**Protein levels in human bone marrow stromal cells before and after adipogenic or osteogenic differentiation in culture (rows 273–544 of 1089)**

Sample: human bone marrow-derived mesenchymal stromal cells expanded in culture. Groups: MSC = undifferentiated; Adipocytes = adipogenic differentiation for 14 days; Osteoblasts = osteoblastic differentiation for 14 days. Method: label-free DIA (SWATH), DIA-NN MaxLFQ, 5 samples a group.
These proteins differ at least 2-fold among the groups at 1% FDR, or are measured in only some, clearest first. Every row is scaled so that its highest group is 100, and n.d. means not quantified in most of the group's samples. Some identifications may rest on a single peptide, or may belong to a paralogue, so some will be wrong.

Gene	Accession	Protein	MSC	Adipocytes	Osteoblasts
CCDC6	Q16204	Coiled-coil domain-containing protein 6	100	37	70
DNAJC8	O75937	DnaJ homolog subfamily C member 8	69	28	100
COL14A1	Q05707	Collagen alpha-1(XIV) chain	100	34	18
TMEM126A	Q9H061	Transmembrane protein 126A	30	100	38
FLNC	Q14315	Filamin-C	100	48	29
NDUFAF2	Q8N183	NADH dehydrogenase [ubiquinone] 1 alpha subcomplex assembly factor 2	26	100	37
MT-ATP6	P00846	ATP synthase F(0) complex subunit a	42	100	46
EHD1	Q9H4M9	EH domain-containing protein 1	100	34	64
NDUFC2	O95298	NADH dehydrogenase [ubiquinone] 1 subunit C2	31	100	52
LPCAT3	Q6P1A2	Lysophospholipid acyltransferase 5	31	100	35
ABCE1	P61221	ATP-binding cassette sub-family E member 1	64	36	100
PEX11B	O96011	Peroxisomal membrane protein 11B	32	100	58
PPIC	P45877	Peptidyl-prolyl cis-trans isomerase C	100	84	28
EML3	Q32P44	Echinoderm microtubule-associated protein-like 3	50	32	100
PPP1R7	Q15435	Protein phosphatase 1 regulatory subunit 7	86	34	100
PLBD2	Q8NHP8	Putative phospholipase B-like 2	100	41	54
HMGB1	P09429	High mobility group protein B1	39	23	100
MRPL16	Q9NX20	Large ribosomal subunit protein uL16m	32	100	48
SEL1L	Q9UBV2	Protein sel-1 homolog 1	37	100	35
SLFN5	Q08AF3	Schlafen family member 5	100	25	69
EEA1	Q15075	Early endosome antigen 1	100	32	69
OCIAD1	Q9NX40	OCIA domain-containing protein 1	49	100	40
COL1A2	P08123	Collagen alpha-2(I) chain	100	70	35
SLC25A20	O43772	Mitochondrial carnitine/acylcarnitine carrier protein	37	100	45
GPD2	P43304	Glycerol-3-phosphate dehydrogenase, mitochondrial	38	100	48
AIFM1	O95831	Apoptosis-inducing factor 1, mitochondrial	45	100	39
GJA1	P17302	Gap junction alpha-1 protein	100	64	21
NDUFB5	O43674	NADH dehydrogenase [ubiquinone] 1 beta subcomplex subunit 5, mitochondrial	28	100	45
SDHC	Q99643	Succinate dehydrogenase cytochrome b560 subunit, mitochondrial	33	100	33
SQOR	Q9Y6N5	Sulfide:quinone oxidoreductase, mitochondrial	39	77	100
ACOT1	Q86TX2	Acyl-coenzyme A thioesterase 1	29	100	31
ALDOA	P04075	Fructose-bisphosphate aldolase A	100	34	39
EIF5	P55010	Eukaryotic translation initiation factor 5	100	34	71
ALDH4A1	P30038	Delta-1-pyrroline-5-carboxylate dehydrogenase, mitochondrial	31	100	30
PAK2	Q13177	Serine/threonine-protein kinase PAK 2	100	38	69
UACA	Q9BZF9	Uveal autoantigen with coiled-coil domains and ankyrin repeats	78	33	100
ENDOD1	O94919	Endonuclease domain-containing 1 protein	40	100	34
RMND1	Q9NWS8	Required for meiotic nuclear division protein 1 homolog	42	100	28
HSPA9	P38646	Stress-70 protein, mitochondrial	73	100	41
S100A13	Q99584	Protein S100-A13	27	23	100
PRMT1	Q99873	Protein arginine N-methyltransferase 1	100	38	76
NDUFB11	Q9NX14	NADH dehydrogenase [ubiquinone] 1 beta subcomplex subunit 11, mitochondrial	38	100	39
MAGED2	Q9UNF1	Melanoma-associated antigen D2	50	25	100
BZW1	Q7L1Q6	eIF5-mimic protein 2	70	39	100
BCAP31	P51572	B-cell receptor-associated protein 31	41	100	38
CISD1	Q9NZ45	CDGSH iron-sulfur domain-containing protein 1	38	100	86
GOT1	P17174	Aspartate aminotransferase, cytoplasmic	100	35	59
TMED4	Q7Z7H5	Transmembrane emp24 domain-containing protein 4	41	100	37
FKBP11	Q9NYL4	Peptidyl-prolyl cis-trans isomerase FKBP11	26	100	87
TMEM230	Q96A57	Transmembrane protein 230	32	100	39
IDH3B	O43837	Isocitrate dehydrogenase [NAD] subunit beta, mitochondrial	40	100	46
RAB10	P61026	Ras-related protein Rab-10	51	100	41
SDF2	Q99470	Stromal cell-derived factor 2	36	100	33
SLC25A4	P12235	ADP/ATP translocase 1	62	100	40
GRPEL1	Q9HAV7	GrpE protein homolog 1, mitochondrial	57	100	33
ENO2	P09104	Gamma-enolase	100	23	20
CNN3	Q15417	Calponin-3	100	33	25
PGAM5	Q96HS1	Serine/threonine-protein phosphatase PGAM5, mitochondrial	37	100	36
HK2	P52789	Hexokinase-2	62	100	29
ROCK1	Q13464	Rho-associated protein kinase 1	72	30	100
MRPS21	P82921	Small ribosomal subunit protein bS21m	31	100	46
OXA1L	Q15070	Mitochondrial inner membrane protein OXA1L	35	100	35
PFN1	P07737	Profilin-1	92	36	100
TSFM	P43897	Elongation factor Ts, mitochondrial	38	100	54
ERLEC1	Q96DZ1	Endoplasmic reticulum lectin 1	37	100	31
DNAJC11	Q9NVH1	DnaJ homolog subfamily C member 11	41	100	39
SLC25A5	P05141	ADP/ATP translocase 2	40	100	48
HPRT1	P00492	Hypoxanthine-guanine phosphoribosyltransferase	79	34	100
USP14	P54578	Ubiquitin carboxyl-terminal hydrolase 14	100	40	78
UCHL1	P09936	Ubiquitin carboxyl-terminal hydrolase isozyme L1	100	35	75
APMAP	Q9HDC9	Adipocyte plasma membrane-associated protein	37	100	40
DBNL	Q9UJU6	Drebrin-like protein	100	29	50
LSM3	P62310	U6 snRNA-associated Sm-like protein LSm3	100	29	69
SLC25A24	Q6NUK1	Mitochondrial adenyl nucleotide antiporter SLC25A24	41	100	49
MVP	Q14764	Major vault protein	88	42	100
PIGS	Q96S52	GPI-anchor transamidase component PIGS	33	100	63
PGRMC2	O15173	Membrane-associated progesterone receptor component 2	77	100	40
ITPRIP	Q8IWB1	Inositol 1,4,5-trisphosphate receptor-interacting protein	51	100	32
ERLIN2	O94905	Erlin-2	44	100	46
NDUFA12	Q9UI09	NADH dehydrogenase [ubiquinone] 1 alpha subcomplex subunit 12	34	100	43
NDUFS8	O00217	NADH dehydrogenase [ubiquinone] iron-sulfur protein 8, mitochondrial	37	100	50
NDUFB1	O75438	NADH dehydrogenase [ubiquinone] 1 beta subcomplex subunit 1	36	100	86
ATP5PB	P24539	ATP synthase peripheral stalk subunit b, mitochondrial	41	100	43
RABAC1	Q9UI14	Prenylated Rab acceptor protein 1	22	100	54
GPX3	P22352	Glutathione peroxidase 3	25	100	28
BCKDHA	P12694	2-oxoisovalerate dehydrogenase subunit alpha, mitochondrial	41	100	42
ATP5F1C	P36542	ATP synthase F(1) complex subunit gamma, mitochondrial	44	100	45
PDPR	Q8NCN5	Pyruvate dehydrogenase phosphatase regulatory subunit, mitochondrial	35	100	60
HSD17B12	Q53GQ0	Very-long-chain 3-oxoacyl-CoA reductase	35	100	49
VAMP7	P51809	Vesicle-associated membrane protein 7	51	100	40
LASP1	Q14847	LIM and SH3 domain protein 1	100	27	55
SDHD	O14521	Succinate dehydrogenase [ubiquinone] cytochrome b small subunit, mitochondrial	39	100	40
CTTN	Q14247	Src substrate cortactin	100	34	44
MAP1A	P78559	Microtubule-associated protein 1A	100	54	38
DPAGT1	Q9H3H5	UDP-N-acetylglucosamine--dolichyl-phosphate N-acetylglucosaminephosphotransferase	22	100	61
ATP5MF	P56134	ATP synthase F(0) complex subunit f, mitochondrial	47	100	41
GDI1	P31150	Rab GDP dissociation inhibitor alpha	100	34	63
BLVRA	P53004	Biliverdin reductase A	65	34	100
RPL35	P42766	Large ribosomal subunit protein uL29	31	100	90
PCYOX1	Q9UHG3	Prenylcysteine oxidase 1	55	100	43
IMMT	Q16891	MICOS complex subunit MIC60	43	100	41
TLN2	Q9Y4G6	Talin-2	41	100	47
NDUFS1	P28331	NADH-ubiquinone oxidoreductase 75 kDa subunit, mitochondrial	42	100	51
DNAJB2	P25686	DnaJ homolog subfamily B member 2	96	100	31
AGK	Q53H12	Acylglycerol kinase, mitochondrial	34	100	42
PPIL1	Q9Y3C6	Peptidyl-prolyl cis-trans isomerase-like 1	73	34	100
TBC1D15	Q8TC07	TBC1 domain family member 15	100	31	91
TMEM11	P17152	Transmembrane protein 11, mitochondrial	39	100	55
MAPK3	P27361	Mitogen-activated protein kinase 3	100	35	83
ATP13A1	Q9HD20	Endoplasmic reticulum transmembrane helix translocase	39	100	41
SLC25A3	Q00325	Solute carrier family 25 member 3	42	100	49
NDUFA2	O43678	NADH dehydrogenase [ubiquinone] 1 alpha subcomplex subunit 2	36	100	45
VTI1B	Q9UEU0	Vesicle transport through interaction with t-SNAREs homolog 1B	52	100	40
PPFIA1	Q13136	Liprin-alpha-1	100	26	68
DHRS7	Q9Y394	Dehydrogenase/reductase SDR family member 7	43	100	52
GPR176	Q14439	G-protein coupled receptor 176	100	47	32
OS9	Q13438	Protein OS-9	46	100	29
NDUFA5	Q16718	NADH dehydrogenase [ubiquinone] 1 alpha subcomplex subunit 5	34	100	51
NRP1	O14786	Neuropilin-1	28	100	34
NDUFS4	O43181	NADH dehydrogenase [ubiquinone] iron-sulfur protein 4, mitochondrial	38	100	45
LIMA1	Q9UHB6	LIM domain and actin-binding protein 1	100	42	34
APOOL	Q6UXV4	MICOS complex subunit MIC27	51	100	39
SH3BGRL3	Q9H299	SH3 domain-binding glutamic acid-rich-like protein 3	50	40	100
NDUFS3	O75489	NADH dehydrogenase [ubiquinone] iron-sulfur protein 3, mitochondrial	41	100	49
ATP5MG	O75964	ATP synthase F(0) complex subunit g, mitochondrial	43	100	44
LRPAP1	P30533	Alpha-2-macroglobulin receptor-associated protein	45	100	38
CSRP1	P21291	Cysteine and glycine-rich protein 1	100	25	43
TOMM40	O96008	Mitochondrial import receptor subunit TOM40 homolog	40	100	50
MRPS34	P82930	Small ribosomal subunit protein mS34	32	100	45
OXSR1	O95747	Serine/threonine-protein kinase OSR1	100	33	100
SORBS2	O94875	Sorbin and SH3 domain-containing protein 2	60	100	25
UBA1	P22314	Ubiquitin-like modifier-activating enzyme 1	93	41	100
PEX3	P56589	Peroxisomal biogenesis factor 3	30	100	38
SDHA	P31040	Succinate dehydrogenase [ubiquinone] flavoprotein subunit, mitochondrial	47	100	44
STBD1	O95210	Starch-binding domain-containing protein 1	46	100	41
AGPS	O00116	Alkyldihydroxyacetonephosphate synthase, peroxisomal	36	100	54
RRAS2	P62070	Ras-related protein R-Ras2	100	60	36
TPM4	P67936	Tropomyosin alpha-4 chain	100	35	54
HNRNPF	P52597	Heterogeneous nuclear ribonucleoprotein F	93	43	100
MAGT1	Q9H0U3	Dolichyl-diphosphooligosaccharide--protein glycosyltransferase subunit MAGT1	39	100	58
MAPK1	P28482	Mitogen-activated protein kinase 1	93	39	100
MMAA	Q8IVH4	Methylmalonic aciduria type A protein, mitochondrial	40	100	47
NDUFB7	P17568	NADH dehydrogenase [ubiquinone] 1 beta subcomplex subunit 7	25	100	42
ACO1	P21399	Cytoplasmic aconitate hydratase	40	90	100
STK24	Q9Y6E0	Serine/threonine-protein kinase 24	100	38	88
XRCC5	P13010	X-ray repair cross-complementing protein 5	85	40	100
MSH2	P43246	DNA mismatch repair protein Msh2	64	28	100
IPO7	O95373	Importin-7	82	39	100
MAPRE1	Q15691	Microtubule-associated protein RP/EB family member 1	100	36	90
NDUFA11	Q86Y39	NADH dehydrogenase [ubiquinone] 1 alpha subcomplex subunit 11	41	100	54
TUFM	P49411	Elongation factor Tu, mitochondrial	45	100	52
TM9SF1	O15321	Transmembrane 9 superfamily member 1	27	100	59
TGFB1I1	O43294	Transforming growth factor beta-1-induced transcript 1 protein	100	34	94
NANS	Q9NR45	N-acetylneuraminate-9-phosphate synthase	100	31	78
SMIM20	Q8N5G0	Small integral membrane protein 20	37	100	29
ANO6	Q4KMQ2	Anoctamin-6	52	100	37
ETFDH	Q16134	Electron transfer flavoprotein-ubiquinone oxidoreductase, mitochondrial	40	100	46
DNAJB11	Q9UBS4	DnaJ homolog subfamily B member 11	48	100	40
SDHB	P21912	Succinate dehydrogenase [ubiquinone] iron-sulfur subunit, mitochondrial	48	100	44
GFPT1	Q06210	Glutamine--fructose-6-phosphate aminotransferase [isomerizing] 1	100	28	65
CNN2	Q99439	Calponin-2	100	35	77
ABCD3	P28288	ATP-binding cassette sub-family D member 3	36	100	53
NDUFS2	O75306	NADH dehydrogenase [ubiquinone] iron-sulfur protein 2, mitochondrial	42	100	51
SLC25A6	P12236	ADP/ATP translocase 3	41	100	57
ARHGAP17	Q68EM7	Rho GTPase-activating protein 17	100	27	61
BLMH	Q13867	Bleomycin hydrolase	100	31	57
ATP5ME	P56385	ATP synthase F(0) complex subunit e, mitochondrial	38	100	44
COPS5	Q92905	COP9 signalosome complex subunit 5	100	37	69
MTHFD1L	Q6UB35	Monofunctional C1-tetrahydrofolate synthase, mitochondrial	100	47	39
SEPTIN9	Q9UHD8	Septin-9	100	44	74
SCAMP3	O14828	Secretory carrier-associated membrane protein 3	63	100	36
ARPC5	O15511	Actin-related protein 2/3 complex subunit 5	100	38	74
TPD52L2	O43399	Tumor protein D54	100	37	37
YWHAE	P62258	14-3-3 protein epsilon	100	43	76
NME3	Q13232	Nucleoside diphosphate kinase 3	44	100	46
MAN2B2	Q9Y2E5	Epididymis-specific alpha-mannosidase	100	43	41
QKI	Q96PU8	KH domain-containing RNA-binding protein QKI	100	42	95
XPNPEP1	Q9NQW7	Xaa-Pro aminopeptidase 1	100	38	70
USP5	P45974	Ubiquitin carboxyl-terminal hydrolase 5	100	40	82
SLC1A5	Q15758	Neutral amino acid transporter B(0)	100	91	45
HSPA4	P34932	Heat shock 70 kDa protein 4	100	44	77
GPNMB	Q14956	Transmembrane glycoprotein NMB	61	28	100
CASK	O14936	Peripheral plasma membrane protein CASK	73	100	40
XRCC6	P12956	X-ray repair cross-complementing protein 6	80	41	100
MAT2A	P31153	S-adenosylmethionine synthase isoform type-2	100	39	85
TOMM22	Q9NS69	Mitochondrial import receptor subunit TOM22 homolog	43	100	40
TEX264	Q9Y6I9	Testis-expressed protein 264	33	100	42
SYNC	Q9H7C4	Syncoilin	100	28	71
TFAM	Q00059	Transcription factor A, mitochondrial	43	100	43
UQCRC2	P22695	Cytochrome b-c1 complex subunit 2, mitochondrial	38	100	70
AUP1	Q9Y679	Lipid droplet-regulating VLDL assembly factor AUP1	38	100	31
PSMA5	P28066	Proteasome subunit alpha type-5	100	42	70
IKBIP	Q70UQ0	Inhibitor of nuclear factor kappa-B kinase-interacting protein	39	100	78
NDUFS7	O75251	NADH dehydrogenase [ubiquinone] iron-sulfur protein 7, mitochondrial	38	100	40
NDUFB3	O43676	NADH dehydrogenase [ubiquinone] 1 beta subcomplex subunit 3	39	100	47
SGCD	Q92629	Delta-sarcoglycan	33	100	33
IDH3G	P51553	Isocitrate dehydrogenase [NAD] subunit gamma, mitochondrial	37	100	45
MCTS1	Q9ULC4	Malignant T-cell-amplified sequence 1	100	39	96
MRPS27	Q92552	Small ribosomal subunit protein mS27	40	100	55
CRKL	P46109	Crk-like protein	100	34	79
TOR1AIP1	Q5JTV8	Torsin-1A-interacting protein 1	71	100	41
CFL1	P23528	Cofilin-1	82	39	100
UBAP2L	Q14157	Ubiquitin-associated protein 2-like	100	31	49
STOML2	Q9UJZ1	Stomatin-like protein 2, mitochondrial	45	100	47
PTPA	Q15257	Serine/threonine-protein phosphatase 2A activator	90	33	100
LRPPRC	P42704	Leucine-rich PPR motif-containing protein, mitochondrial	46	100	53
ENPP1	P22413	Ectonucleotide pyrophosphatase/phosphodiesterase family member 1	24	100	35
ATP1B3	P54709	Sodium/potassium-transporting ATPase subunit beta-3	42	100	44
YBX3	P16989	Y-box-binding protein 3	100	37	56
YWHAZ	P63104	14-3-3 protein zeta/delta	100	41	81
HOOK3	Q86VS8	Protein Hook homolog 3	100	38	58
SAMM50	Q9Y512	Sorting and assembly machinery component 50 homolog	46	100	46
RPL4	P36578	Large ribosomal subunit protein uL4	32	72	100
ATP2C1	P98194	Calcium-transporting ATPase type 2C member 1	39	100	40
SPAG9	O60271	C-Jun-amino-terminal kinase-interacting protein 4	100	39	88
PLS3	P13797	Plastin-3	100	37	58
TRIM25	Q14258	E3 ubiquitin/ISG15 ligase TRIM25	100	34	72
HADH	Q16836	Hydroxyacyl-coenzyme A dehydrogenase, mitochondrial	37	100	48
ABHD16A	O95870	Phosphatidylserine lipase ABHD16A	40	100	54
TIMP3	P35625	Metalloproteinase inhibitor 3	100	28	80
NDUFA10	O95299	NADH dehydrogenase [ubiquinone] 1 alpha subcomplex subunit 10, mitochondrial	42	100	51
PEPD	P12955	Xaa-Pro dipeptidase	86	42	100
ERLIN1	O75477	Erlin-1	40	100	77
TAX1BP3	O14907	Tax1-binding protein 3	89	27	100
ATP11C	Q8NB49	Phospholipid-transporting ATPase IG	72	100	40
NDUFA3	O95167	NADH dehydrogenase [ubiquinone] 1 alpha subcomplex subunit 3	36	100	58
H1-10	Q92522	Histone H1.10	33	56	100
PHLDB1	Q86UU1	Pleckstrin homology-like domain family B member 1	48	34	100
VWA8	A3KMH1	von Willebrand factor A domain-containing protein 8	33	100	34
NEXN	Q0ZGT2	Nexilin	27	100	51
GSPT1	P15170	Eukaryotic peptide chain release factor GTP-binding subunit ERF3A	100	39	85
MFN2	O95140	Mitofusin-2	47	100	44
PPFIBP1	Q86W92	Liprin-beta-1	100	33	73
MYO1B	O43795	Unconventional myosin-Ib	100	39	45
CTSZ	Q9UBR2	Cathepsin Z	100	45	51
CTPS1	P17812	CTP synthase 1	61	38	100
PTGES2	Q9H7Z7	Prostaglandin E synthase 2	43	100	42
ATP5PO	P48047	ATP synthase peripheral stalk subunit OSCP, mitochondrial	47	100	48
DPY19L1	Q2PZI1	Protein C-mannosyl-transferase DPY19L1	41	100	45
STX8	Q9UNK0	Syntaxin-8	50	100	44
RPRD1B	Q9NQG5	Regulation of nuclear pre-mRNA domain-containing protein 1B	64	39	100
YWHAQ	P27348	14-3-3 protein theta	100	44	87
NAP1L4	Q99733	Nucleosome assembly protein 1-like 4	88	41	100
MRPS22	P82650	Small ribosomal subunit protein mS22	40	100	43
GALNT2	Q10471	Polypeptide N-acetylgalactosaminyltransferase 2	37	100	54
GBA1	P04062	Lysosomal acid glucosylceramidase	74	100	45
POFUT2	Q9Y2G5	GDP-fucose protein O-fucosyltransferase 2	100	62	37
GSS	P48637	Glutathione synthetase	91	44	100
NDUFB9	Q9Y6M9	NADH dehydrogenase [ubiquinone] 1 beta subcomplex subunit 9	40	100	39
STING1	Q86WV6	Stimulator of interferon genes protein	99	39	100
TMEM167A	Q8TBQ9	Protein kish-A	40	100	48
NDUFB4	O95168	NADH dehydrogenase [ubiquinone] 1 beta subcomplex subunit 4	42	100	63
PYCR2	Q96C36	Pyrroline-5-carboxylate reductase 2	44	100	37
UQCR10	Q9UDW1	Cytochrome b-c1 complex subunit 9	36	100	71
ACTR1A	P61163	Alpha-centractin	100	45	85
HARS1	P12081	Histidine--tRNA ligase, cytoplasmic	70	36	100
TMCO1	Q9UM00	Calcium load-activated calcium channel	54	100	35
ACAD9	Q9H845	Complex I assembly factor ACAD9, mitochondrial	47	100	60
THBS2	P35442	Thrombospondin-2	100	30	44
PGM3	O95394	Phosphoacetylglucosamine mutase	88	41	100
EPRS1	P07814	Bifunctional glutamate/proline--tRNA ligase	100	40	67
PIGT	Q969N2	GPI-anchor transamidase component PIGT	35	100	51
GALNS	P34059	N-acetylgalactosamine-6-sulfatase	100	60	37
ALDH1L1	O75891	Cytosolic 10-formyltetrahydrofolate dehydrogenase	40	100	61
TMX1	Q9H3N1	Thioredoxin-related transmembrane protein 1	42	100	49
MRPS7	Q9Y2R9	Small ribosomal subunit protein uS7m	43	100	47
TOMM20	Q15388	Mitochondrial import receptor subunit TOM20 homolog	38	100	44
TMEM165	Q9HC07	Putative divalent cation/proton antiporter TMEM165	34	100	62
ARSA	P15289	Arylsulfatase A	100	59	37
TSPAN3	O60637	Tetraspanin-3	79	100	29
GSTO1	P78417	Glutathione S-transferase omega-1	66	36	100
DENR	O43583	Density-regulated protein	86	36	100